Proteome of Porphyromonas gingivalis W83, its PG0627 RNA-binding protein deletion mutant, and the complemented strain

PG0627 (RbpPg1 or PgRBP1) is a small protein with an RNA recognition motif. In vitro it binds RNA, most strongly a zinc exporter transcript, and it is needed for the bacterium to persist with host epithelial cells. Whole cells of wild-type strain W83 were compared with a mutant in which PG0627 was replaced by an erythromycin/clindamycin resistance gene, and with that mutant complemented by a plasmid carrying PG0627 and its upstream region. All strains were grown anaerobically in BHI broth to logarithmic phase before labelling with isobaric tags.

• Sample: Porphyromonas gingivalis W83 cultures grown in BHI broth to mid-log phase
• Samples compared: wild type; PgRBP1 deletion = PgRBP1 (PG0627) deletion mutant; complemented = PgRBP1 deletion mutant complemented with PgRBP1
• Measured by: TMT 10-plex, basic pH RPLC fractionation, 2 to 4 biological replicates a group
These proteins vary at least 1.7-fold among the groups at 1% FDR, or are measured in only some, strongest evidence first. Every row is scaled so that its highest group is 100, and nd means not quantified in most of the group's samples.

Gene,Protein name,wild type,PgRBP1 deletion,complemented
PG_1179,Uncharacterized protein TP-0789 domain-containing protein,5,6,100
PG_1019,"Lipoprotein, putative",6,6,100
PG_1858,Flavodoxin,7,9,100
PG_0495,T9SS C-terminal target domain-containing protein,8,10,100
PG_0627,RNA-binding protein,24,8,100
hmuY,HmuY protein,13,18,100
PG_2125,"Transcriptional regulator, AraC family",24,100,85
PG_1180,"Membrane protein, putative",29,26,100
PG_0686,Diguanylate cyclase,32,87,100
PG_1870,"Methlytransferase, UbiE/COQ5 family",33,29,100
PG_1625,Secreted protein,32,74,100
PG_1841,Phosphatidylglycerol lysyltransferase C-terminal domain-containing protein,34,100,85
PG_0421,Putative auto-transporter adhesin head GIN domain-containing protein,32,100,90
tpx,Probable thiol peroxidase,36,100,88
PG_0224,UPF0056 inner membrane protein,100,34,36
fhs,Formate--tetrahydrofolate ligase,40,94,100
PG_0971,"McrBC restriction endonuclease system, McrB subunit, putative",100,40,47
PG_1553,CobN/magnesium chelatase family protein,29,27,100
ftn,Ferritin,38,100,81
sodB,Superoxide dismutase [Mn/Fe],43,98,100
PG_1827,"RNA polymerase sigma-70 factor, ECF subfamily",37,89,100
PG_0866,ADP-ribosylglycohydrolase,100,93,41
PG_2008,"TonB-dependent receptor, putative",40,81,100
PG_0987,DUF4252 domain-containing protein,41,100,81
trx,Thioredoxin,44,77,100
PG_0890,"Alkaline phosphatase, putative",50,94,100
PG_0434,Uncharacterized protein,100,39,41
PG_1124,"ATP:cob(I)alamin adenosyltransferase, putative",49,100,93
hmuR,TonB-dependent receptor HmuR,37,37,100
PG_1842,"Acetyltransferase, GNAT family",48,98,100
cas3,CRISPR-associated helicase Cas3,100,41,55
PG_0257,Fe-S cluster assembly protein SufB,51,93,100
PG_0634,ThiJ/PfpI family protein,47,91,100
panE,2-dehydropantoate 2-reductase,51,92,100
pepD-2,Aminoacyl-histidine dipeptidase,74,100,43
PG_0184,"ISPg1, transposase",55,89,100
PG_0258,"ABC transporter, ATP-binding protein",56,98,100
PG_0633,Energy transducer TonB,37,81,100
PG_0631,MotA/TolQ/ExbB proton channel family protein,56,85,100
ftsH,ATP-dependent zinc metalloprotease FtsH,56,100,95
pdxJ,Pyridoxine 5'-phosphate synthase,44,89,100
PG_1945,With phospholipase A2,100,63,52
PG_0419,Putative auto-transporter adhesin head GIN domain-containing protein,40,100,65
PG_0555,"DNA-binding protein, histone-like family",48,63,100
PG_1497,"DNA-binding protein, histone-like family",57,52,100
PG_1988,Uncharacterized protein,100,52,81
PG_0548,Pyruvate-flavodoxin oxidoreductase,100,79,46
PG_1403,Rhomboid family protein,100,61,57
PG_1219,DUF3467 domain-containing protein,41,100,55
PG_1493,TonB-dependent receptor,100,56,73
PG_0685,"ABC transporter, ATP-binding protein",49,89,100
rpmG,Large ribosomal subunit protein bL33,44,100,46
PG_0607,Uncharacterized protein,54,100,74
PG_0680,"Efflux transporter, MFP component, RND family",56,92,100
PG_1823,Outer membrane protein beta-barrel domain-containing protein,66,57,100

PG0627 itself is lowest in the deletion mutant and far higher in the complemented strain than in wild type, consistent with plasmid-driven overexpression. The small residual signal in the mutant is typical of interference with isobaric tags. Oxidative-stress proteins such as thiol peroxidase, ferritin, superoxide dismutase and thioredoxin are raised in both the mutant and the complemented strain, and the haem-uptake proteins HmuY and HmuR peak in the complemented strain, so some differences may reflect the plasmid, its tetracycline-selected preculture or overexpression rather than loss of PG0627.